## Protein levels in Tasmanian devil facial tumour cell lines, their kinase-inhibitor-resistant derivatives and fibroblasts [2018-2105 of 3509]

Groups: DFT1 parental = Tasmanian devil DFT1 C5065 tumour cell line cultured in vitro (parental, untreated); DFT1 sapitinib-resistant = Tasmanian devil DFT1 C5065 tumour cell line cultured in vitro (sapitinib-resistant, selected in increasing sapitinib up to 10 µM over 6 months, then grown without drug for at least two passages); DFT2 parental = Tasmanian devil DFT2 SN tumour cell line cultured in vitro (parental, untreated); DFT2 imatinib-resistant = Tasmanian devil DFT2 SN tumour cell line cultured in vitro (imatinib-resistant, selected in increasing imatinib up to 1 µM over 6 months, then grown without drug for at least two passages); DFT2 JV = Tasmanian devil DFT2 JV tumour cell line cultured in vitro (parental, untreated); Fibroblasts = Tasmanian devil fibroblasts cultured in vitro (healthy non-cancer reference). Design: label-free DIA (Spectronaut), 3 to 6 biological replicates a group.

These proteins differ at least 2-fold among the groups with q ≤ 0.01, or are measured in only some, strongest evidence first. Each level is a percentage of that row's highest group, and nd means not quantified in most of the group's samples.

- Insulin-like growth factor-binding protein 5 (IGFBP5) [A0A7N4NJB7] | DFT1 parental = nd, DFT1 sapitinib-resistant = nd, DFT2 parental = 24, DFT2 imatinib-resistant = 100, DFT2 JV = 28, Fibroblasts = nd
- Dedicator of cytokinesis 5 (DOCK5) [G3VGI3] | DFT1 parental = 96, DFT1 sapitinib-resistant = 100, DFT2 parental = 58, DFT2 imatinib-resistant = 35, DFT2 JV = 48, Fibroblasts = 57
- Retinol dehydrogenase 14 (RDH14) [A0A7N4V559] | DFT1 parental = 93, DFT1 sapitinib-resistant = 92, DFT2 parental = 100, DFT2 imatinib-resistant = 78, DFT2 JV = 75, Fibroblasts = 35
- Eukaryotic translation initiation factor 5B (EIF5B) [G3W8R4] | DFT1 parental = 48, DFT1 sapitinib-resistant = 50, DFT2 parental = 58, DFT2 imatinib-resistant = 62, DFT2 JV = 50, Fibroblasts = 100
- phosphoinositide 5-phosphatase (OCRL) [G3WMB6] | DFT1 parental = 95, DFT1 sapitinib-resistant = 100, DFT2 parental = 40, DFT2 imatinib-resistant = 58, DFT2 JV = 41, Fibroblasts = 62
- Biogenesis of lysosome-related organelles complex 1 subunit 5 (BLOC1S5) [G3WG78] | DFT1 parental = 44, DFT1 sapitinib-resistant = 66, DFT2 parental = 26, DFT2 imatinib-resistant = 19, DFT2 JV = 29, Fibroblasts = 100
- Actin beta like 2 (ACTBL2) [G3W5K4] | DFT1 parental = 44, DFT1 sapitinib-resistant = 37, DFT2 parental = 46, DFT2 imatinib-resistant = 32, DFT2 JV = 40, Fibroblasts = 100
- Ajuba LIM protein (AJUBA) [G3WIY0] | DFT1 parental = 28, DFT1 sapitinib-resistant = 25, DFT2 parental = 35, DFT2 imatinib-resistant = 30, DFT2 JV = 31, Fibroblasts = 100
- Cyclin dependent kinase inhibitor 1A (CDKN1A) [A0A7N4PP08] | DFT1 parental = 48, DFT1 sapitinib-resistant = 35, DFT2 parental = 81, DFT2 imatinib-resistant = 100, DFT2 JV = 92, Fibroblasts = 47
- Peroxisomal 2,4-dienoyl-CoA reductase [(3E)-enoyl-CoA-producing] (DECR2) [A0A7N4PQG1] | DFT1 parental = 100, DFT1 sapitinib-resistant = 89, DFT2 parental = 76, DFT2 imatinib-resistant = 80, DFT2 JV = 67, Fibroblasts = 37
- Ribosomal protein S6 kinase (RPS6KA5) [A0A7N4PK57] | DFT1 parental = 100, DFT1 sapitinib-resistant = 95, DFT2 parental = 73, DFT2 imatinib-resistant = 53, DFT2 JV = 53, Fibroblasts = 35
- Angiomotin like 2 (AMOTL2) [G3VM59] | DFT1 parental = 28, DFT1 sapitinib-resistant = 24, DFT2 parental = 47, DFT2 imatinib-resistant = 38, DFT2 JV = 52, Fibroblasts = 100
- Actin related protein 2 (ACTR2) [G3VAQ1] | DFT1 parental = 44, DFT1 sapitinib-resistant = 43, DFT2 parental = 63, DFT2 imatinib-resistant = 52, DFT2 JV = 62, Fibroblasts = 100
- La ribonucleoprotein 1B (LARP1B) [G3WNM4] | DFT1 parental = 59, DFT1 sapitinib-resistant = 76, DFT2 parental = 54, DFT2 imatinib-resistant = 42, DFT2 JV = 55, Fibroblasts = 100
- Cell cycle control protein (TMEM30A) [A0A7N4NV99] | DFT1 parental = 47, DFT1 sapitinib-resistant = 45, DFT2 parental = 71, DFT2 imatinib-resistant = 60, DFT2 JV = 76, Fibroblasts = 100
- Ig-like domain-containing protein (KIRREL1) [G3W451] | DFT1 parental = 33, DFT1 sapitinib-resistant = 33, DFT2 parental = 63, DFT2 imatinib-resistant = 90, DFT2 JV = 71, Fibroblasts = 100
- 5'-3' exoribonuclease 1 (XRN1) [G3WUI6] | DFT1 parental = 53, DFT1 sapitinib-resistant = 53, DFT2 parental = 50, DFT2 imatinib-resistant = 56, DFT2 JV = 49, Fibroblasts = 100
- NADH dehydrogenase [ubiquinone] 1 alpha subcomplex subunit 13 (NDUFA13) [A0A7N4PSJ7] | DFT1 parental = 43, DFT1 sapitinib-resistant = 51, DFT2 parental = 100, DFT2 imatinib-resistant = 85, DFT2 JV = 80, Fibroblasts = 86
- Interleukin 6 cytokine family signal transducer (IL6ST) [G3W9W3] | DFT1 parental = 36, DFT1 sapitinib-resistant = 34, DFT2 parental = 47, DFT2 imatinib-resistant = 100, DFT2 JV = 44, Fibroblasts = 55
- VWFA domain-containing protein (G3WFQ7) | DFT1 parental = 36, DFT1 sapitinib-resistant = 39, DFT2 parental = 18, DFT2 imatinib-resistant = 100, DFT2 JV = 70, Fibroblasts = nd
- Stress-activated protein kinase JNK (MAPK9) [G3VT63] | DFT1 parental = 42, DFT1 sapitinib-resistant = 48, DFT2 parental = 94, DFT2 imatinib-resistant = 94, DFT2 JV = 77, Fibroblasts = 100
- F-actin monooxygenase (MICAL3) [G3W819] | DFT1 parental = 100, DFT1 sapitinib-resistant = 93, DFT2 parental = 60, DFT2 imatinib-resistant = 52, DFT2 JV = 37, Fibroblasts = 79
- TBC1 domain family member 15 (TBC1D15) [A0A7N4PMI6] | DFT1 parental = 100, DFT1 sapitinib-resistant = 97, DFT2 parental = 84, DFT2 imatinib-resistant = 98, DFT2 JV = 65, Fibroblasts = 46
- Exosome component 7 (EXOSC7) [G3VKX1] | DFT1 parental = 50, DFT1 sapitinib-resistant = 45, DFT2 parental = 88, DFT2 imatinib-resistant = 100, DFT2 JV = 73, Fibroblasts = 49
- Serine and arginine repetitive matrix 1 (SRRM1) [A0A7N4PNV4] | DFT1 parental = 100, DFT1 sapitinib-resistant = 82, DFT2 parental = 87, DFT2 imatinib-resistant = 77, DFT2 JV = 79, Fibroblasts = 40
- Flotillin (FLOT2) [A0A7N4PID2] | DFT1 parental = 56, DFT1 sapitinib-resistant = 64, DFT2 parental = 44, DFT2 imatinib-resistant = 31, DFT2 JV = 50, Fibroblasts = 100
- GrpE like 2, mitochondrial (GRPEL2) [A0A7N4Q0X5] | DFT1 parental = 100, DFT1 sapitinib-resistant = 82, DFT2 parental = 23, DFT2 imatinib-resistant = 23, DFT2 JV = 28, Fibroblasts = 14
- Transcription initiation factor IIB (GTF2B) [A0A7N4PIH1] | DFT1 parental = 72, DFT1 sapitinib-resistant = 60, DFT2 parental = 69, DFT2 imatinib-resistant = 100, DFT2 JV = 84, Fibroblasts = 38
- Pseudouridine synthase 1 (PUS1) [G3WJ74] | DFT1 parental = 100, DFT1 sapitinib-resistant = 84, DFT2 parental = 51, DFT2 imatinib-resistant = 52, DFT2 JV = 48, Fibroblasts = 96
- PP1-binding domain-containing protein (CDCA2) [G3WNL9] | DFT1 parental = 57, DFT1 sapitinib-resistant = 51, DFT2 parental = 100, DFT2 imatinib-resistant = 83, DFT2 JV = 84, Fibroblasts = 25
- Twinfilin actin binding protein 1 (TWF1) [G3WN33] | DFT1 parental = 76, DFT1 sapitinib-resistant = 100, DFT2 parental = 81, DFT2 imatinib-resistant = 85, DFT2 JV = 63, Fibroblasts = 46
- Sorting nexin (SNX9) [A0A7N4NLF0] | DFT1 parental = 49, DFT1 sapitinib-resistant = 49, DFT2 parental = 89, DFT2 imatinib-resistant = 100, DFT2 JV = 85, Fibroblasts = 66
- Actin-related protein 2/3 complex subunit 4 (ARPC4) [G3WS33] | DFT1 parental = 45, DFT1 sapitinib-resistant = 44, DFT2 parental = 61, DFT2 imatinib-resistant = 50, DFT2 JV = 69, Fibroblasts = 100
- Paraoxonase (PON2) [A0A7N4P7P1] | DFT1 parental = 30, DFT1 sapitinib-resistant = 28, DFT2 parental = 100, DFT2 imatinib-resistant = 59, DFT2 JV = 91, Fibroblasts = nd
- F-box and leucine rich repeat protein 17 (FBXL17) [A0A7N4UZN6] | DFT1 parental = 27, DFT1 sapitinib-resistant = 72, DFT2 parental = 92, DFT2 imatinib-resistant = 100, DFT2 JV = 77, Fibroblasts = nd
- Neuroepithelial cell transforming 1 (NET1) [G3VK82] | DFT1 parental = 79, DFT1 sapitinib-resistant = 63, DFT2 parental = 84, DFT2 imatinib-resistant = 84, DFT2 JV = 100, Fibroblasts = 23
- Translocase of outer mitochondrial membrane 20 (TOMM20) [A0A7N4V737] | DFT1 parental = 100, DFT1 sapitinib-resistant = 99, DFT2 parental = 59, DFT2 imatinib-resistant = 60, DFT2 JV = 48, Fibroblasts = 48
- Solute carrier family 33 member 1 (SLC33A1) [A0A7N4V2L1] | DFT1 parental = 37, DFT1 sapitinib-resistant = 42, DFT2 parental = 38, DFT2 imatinib-resistant = 41, DFT2 JV = 48, Fibroblasts = 100
- SWI/SNF related, matrix associated, actin dependent regulator of chromatin, subfamily d, member 2 (SMARCD2) [A0A7N4NJ18] | DFT1 parental = 56, DFT1 sapitinib-resistant = 43, DFT2 parental = 96, DFT2 imatinib-resistant = 99, DFT2 JV = 100, Fibroblasts = 68
- V-type proton ATPase subunit G (ATP6V1G2) [A0A7N4V4H1] | DFT1 parental = 65, DFT1 sapitinib-resistant = 100, DFT2 parental = 57, DFT2 imatinib-resistant = 14, DFT2 JV = 48, Fibroblasts = 91
- PHD finger protein 14 (PHF14) [G3W811] | DFT1 parental = 100, DFT1 sapitinib-resistant = 83, DFT2 parental = 59, DFT2 imatinib-resistant = 53, DFT2 JV = 49, Fibroblasts = 43
- PGAM family member 5, mitochondrial serine/threonine protein phosphatase (PGAM5) [G3W978] | DFT1 parental = 87, DFT1 sapitinib-resistant = 100, DFT2 parental = 50, DFT2 imatinib-resistant = 57, DFT2 JV = 50, Fibroblasts = 57
- non-specific serine/threonine protein kinase (MARK1) [A0A7N4V6S6] | DFT1 parental = 41, DFT1 sapitinib-resistant = 42, DFT2 parental = 51, DFT2 imatinib-resistant = 71, DFT2 JV = 61, Fibroblasts = 100
- WASP like actin nucleation promoting factor (WASL) [A0A7N4PI49] | DFT1 parental = 77, DFT1 sapitinib-resistant = 75, DFT2 parental = 47, DFT2 imatinib-resistant = 48, DFT2 JV = 39, Fibroblasts = 100
- Kinesin-like protein (KIF20A) [G3WB16] | DFT1 parental = 29, DFT1 sapitinib-resistant = 25, DFT2 parental = 72, DFT2 imatinib-resistant = 100, DFT2 JV = 69, Fibroblasts = 32
- Inosine triphosphatase (ITPA) [A0A7N4V2C7] | DFT1 parental = 90, DFT1 sapitinib-resistant = 100, DFT2 parental = 69, DFT2 imatinib-resistant = 44, DFT2 JV = 65, Fibroblasts = 68
- Mitogen-activated protein kinase (MAPK3) [A0A7N4PK59] | DFT1 parental = 38, DFT1 sapitinib-resistant = 41, DFT2 parental = 96, DFT2 imatinib-resistant = 68, DFT2 JV = 100, Fibroblasts = 64
- Plasminogen receptor with a C-terminal lysine (PLGRKT) [G3VFL9] | DFT1 parental = 100, DFT1 sapitinib-resistant = 68, DFT2 parental = 46, DFT2 imatinib-resistant = 33, DFT2 JV = 57, Fibroblasts = 18
- BZIP domain-containing protein (CEBPD) [A0A7N4Q1Z5] | DFT1 parental = 17, DFT1 sapitinib-resistant = nd, DFT2 parental = nd, DFT2 imatinib-resistant = nd, DFT2 JV = nd, Fibroblasts = 100
- Microtubule associated protein 1 light chain 3 beta (MAP1LC3B) [A0A7N4V1K7] | DFT1 parental = 28, DFT1 sapitinib-resistant = 49, DFT2 parental = 72, DFT2 imatinib-resistant = 96, DFT2 JV = 51, Fibroblasts = 100
- Peroxisomal biogenesis factor 6 (PEX6) [G3WDX7] | DFT1 parental = 87, DFT1 sapitinib-resistant = 100, DFT2 parental = 54, DFT2 imatinib-resistant = 45, DFT2 JV = 56, Fibroblasts = 62
- Aspartyl-tRNA synthetase 2, mitochondrial (DARS2) [A0A7N4PNB3] | DFT1 parental = 79, DFT1 sapitinib-resistant = 41, DFT2 parental = 58, DFT2 imatinib-resistant = 73, DFT2 JV = 63, Fibroblasts = 100
- Protein RER1 (RER1) [A0A7N4P158] | DFT1 parental = 90, DFT1 sapitinib-resistant = 97, DFT2 parental = 57, DFT2 imatinib-resistant = 43, DFT2 JV = 63, Fibroblasts = 100
- Calponin (CNN3) [G3VIK8] | DFT1 parental = 53, DFT1 sapitinib-resistant = 41, DFT2 parental = 39, DFT2 imatinib-resistant = 37, DFT2 JV = 32, Fibroblasts = 100
- NADH dehydrogenase [ubiquinone] 1 alpha subcomplex assembly factor 4 (NDUFAF4) [A0A7N4NGM1] | DFT1 parental = 100, DFT1 sapitinib-resistant = 86, DFT2 parental = 38, DFT2 imatinib-resistant = 48, DFT2 JV = 40, Fibroblasts = 65
- dolichyl-diphosphooligosaccharide--protein glycotransferase (STT3A) [G3WYH7] | DFT1 parental = 53, DFT1 sapitinib-resistant = 49, DFT2 parental = 52, DFT2 imatinib-resistant = 46, DFT2 JV = 57, Fibroblasts = 100
- Mitochondrial elongation factor 1 (MIEF1) [A0A7N4V3T5] | DFT1 parental = 94, DFT1 sapitinib-resistant = 100, DFT2 parental = 26, DFT2 imatinib-resistant = 46, DFT2 JV = 49, Fibroblasts = 73
- Abhydrolase domain containing 2, acylglycerol lipase (ABHD2) [G3WT24] | DFT1 parental = nd, DFT1 sapitinib-resistant = 29, DFT2 parental = 24, DFT2 imatinib-resistant = 100, DFT2 JV = 81, Fibroblasts = 73
- Tumor necrosis factor receptor superfamily member 6 (FAS) [A0A7N4NP98] | DFT1 parental = 36, DFT1 sapitinib-resistant = 26, DFT2 parental = 20, DFT2 imatinib-resistant = 32, DFT2 JV = 27, Fibroblasts = 100
- LIM domain and actin binding 1 (LIMA1) [G3VZ40] | DFT1 parental = 100, DFT1 sapitinib-resistant = 91, DFT2 parental = 43, DFT2 imatinib-resistant = 66, DFT2 JV = 49, Fibroblasts = 58
- EFR3 homolog B (EFR3B) [G3VHZ9] | DFT1 parental = 47, DFT1 sapitinib-resistant = 51, DFT2 parental = 100, DFT2 imatinib-resistant = 76, DFT2 JV = 88, Fibroblasts = 35
- Suppressor of glucose, autophagy associated 1 (SOGA1) [A0A7N4PBC9] | DFT1 parental = 46, DFT1 sapitinib-resistant = 50, DFT2 parental = 100, DFT2 imatinib-resistant = 91, DFT2 JV = 92, Fibroblasts = 44
- Autocrine motility factor receptor (AMFR) [A0A7N4V5C9] | DFT1 parental = 38, DFT1 sapitinib-resistant = 41, DFT2 parental = 100, DFT2 imatinib-resistant = 85, DFT2 JV = 70, Fibroblasts = 49
- Neural cell adhesion molecule 1 (NCAM1) [G3WRK4] | DFT1 parental = 88, DFT1 sapitinib-resistant = 100, DFT2 parental = 27, DFT2 imatinib-resistant = 40, DFT2 JV = nd, Fibroblasts = 100
- Acetyl-CoA carboxylase kinase (PRKAA1) [A0A7N4PKM2] | DFT1 parental = 41, DFT1 sapitinib-resistant = 55, DFT2 parental = 89, DFT2 imatinib-resistant = 68, DFT2 JV = 93, Fibroblasts = 100
- NFU1 iron-sulfur cluster scaffold homolog, mitochondrial (NFU1) [A0A7N4PCW8] | DFT1 parental = 69, DFT1 sapitinib-resistant = 100, DFT2 parental = 53, DFT2 imatinib-resistant = 46, DFT2 JV = 58, Fibroblasts = 49
- Phospholipase A2 activating protein (PLAA) [A0A7N4PQ43] | DFT1 parental = 49, DFT1 sapitinib-resistant = 52, DFT2 parental = 79, DFT2 imatinib-resistant = 78, DFT2 JV = 75, Fibroblasts = 100
- Presenilin (PSEN2) [G3W889] | DFT1 parental = 66, DFT1 sapitinib-resistant = 46, DFT2 parental = 97, DFT2 imatinib-resistant = 100, DFT2 JV = 99, Fibroblasts = 31
- Ig-like domain-containing protein (LOC100925861) [A0A7N4P1Q3] | DFT1 parental = nd, DFT1 sapitinib-resistant = nd, DFT2 parental = 20, DFT2 imatinib-resistant = 12, DFT2 JV = 34, Fibroblasts = 100
- DDB1- and CUL4-associated factor 13 (DCAF13) [G3VWM4] | DFT1 parental = 64, DFT1 sapitinib-resistant = 46, DFT2 parental = 86, DFT2 imatinib-resistant = 100, DFT2 JV = 73, Fibroblasts = 84
- DnaJ heat shock protein family (Hsp40) member C6 (DNAJC6) [G3WE31] | DFT1 parental = 36, DFT1 sapitinib-resistant = 48, DFT2 parental = 92, DFT2 imatinib-resistant = 88, DFT2 JV = 100, Fibroblasts = 40
- Tubulin beta chain (TUBB4B) [A0A7N4V388] | DFT1 parental = 45, DFT1 sapitinib-resistant = 42, DFT2 parental = 100, DFT2 imatinib-resistant = 75, DFT2 JV = 76, Fibroblasts = 93
- Dmx like 2 (DMXL2) [G3WTQ9] | DFT1 parental = 39, DFT1 sapitinib-resistant = 61, DFT2 parental = 100, DFT2 imatinib-resistant = 80, DFT2 JV = 85, Fibroblasts = 56
- SEC14 and spectrin domain containing 1 (SESTD1) [A0A7N4PBM0] | DFT1 parental = 35, DFT1 sapitinib-resistant = 34, DFT2 parental = 58, DFT2 imatinib-resistant = 43, DFT2 JV = 63, Fibroblasts = 100
- Lamin B2 (LMNB2) [G3VZD1] | DFT1 parental = 63, DFT1 sapitinib-resistant = 46, DFT2 parental = 100, DFT2 imatinib-resistant = 87, DFT2 JV = 89, Fibroblasts = 72
- Phospholipid/glycerol acyltransferase domain-containing protein (AGPAT5) [A0A7N4PUN5] | DFT1 parental = 100, DFT1 sapitinib-resistant = 87, DFT2 parental = 49, DFT2 imatinib-resistant = 45, DFT2 JV = 52, Fibroblasts = 51
- Tafazzin family protein (TAZ) [A0A7N4V1K9] | DFT1 parental = 30, DFT1 sapitinib-resistant = nd, DFT2 parental = 84, DFT2 imatinib-resistant = 72, DFT2 JV = 100, Fibroblasts = 97
- Formin like 1 (FMNL1) [G3WCX9] | DFT1 parental = 70, DFT1 sapitinib-resistant = 36, DFT2 parental = 28, DFT2 imatinib-resistant = 21, DFT2 JV = 77, Fibroblasts = 100
- Ankyrin repeat domain 40 (ANKRD40) [G3WUS8] | DFT1 parental = 47, DFT1 sapitinib-resistant = 45, DFT2 parental = 85, DFT2 imatinib-resistant = 92, DFT2 JV = 100, Fibroblasts = 55
- Solute carrier family 38 member 2 (SLC38A2) [G3W0C8] | DFT1 parental = 24, DFT1 sapitinib-resistant = 19, DFT2 parental = 32, DFT2 imatinib-resistant = 100, DFT2 JV = 30, Fibroblasts = 37
- Conserved oligomeric Golgi complex subunit 1 (COG1) [G3WTB2] | DFT1 parental = 48, DFT1 sapitinib-resistant = 52, DFT2 parental = 72, DFT2 imatinib-resistant = 78, DFT2 JV = 69, Fibroblasts = 100
- Receptor-type tyrosine-protein phosphatase alpha (PTPRA) [G3VI72] | DFT1 parental = 35, DFT1 sapitinib-resistant = 36, DFT2 parental = 83, DFT2 imatinib-resistant = 63, DFT2 JV = 74, Fibroblasts = 100
- serine--tRNA ligase (SARS2) [A0A7N4NFM2] | DFT1 parental = 93, DFT1 sapitinib-resistant = 82, DFT2 parental = 91, DFT2 imatinib-resistant = 100, DFT2 JV = 76, Fibroblasts = 38
- NADH:ubiquinone oxidoreductase complex assembly factor 6 (NDUFAF6) [G3VKS3] | DFT1 parental = 100, DFT1 sapitinib-resistant = 85, DFT2 parental = 37, DFT2 imatinib-resistant = 40, DFT2 JV = 48, Fibroblasts = 60
- Presenilin (PSEN1) [A0A7N4UZC4] | DFT1 parental = 45, DFT1 sapitinib-resistant = 47, DFT2 parental = 88, DFT2 imatinib-resistant = 100, DFT2 JV = 71, Fibroblasts = 58
- Glutamate rich 1 (ERICH1) [A0A7N4PC20] | DFT1 parental = 100, DFT1 sapitinib-resistant = 69, DFT2 parental = 50, DFT2 imatinib-resistant = 59, DFT2 JV = 50, Fibroblasts = 31
- Plus3 domain-containing protein (RTF1) [A0A7N4NLH2] | DFT1 parental = 52, DFT1 sapitinib-resistant = 44, DFT2 parental = 80, DFT2 imatinib-resistant = 100, DFT2 JV = 78, Fibroblasts = 56
- CLN6 transmembrane ER protein (CLN6) [A0A7N4V4D8] | DFT1 parental = 14, DFT1 sapitinib-resistant = 34, DFT2 parental = 39, DFT2 imatinib-resistant = 68, DFT2 JV = 64, Fibroblasts = 100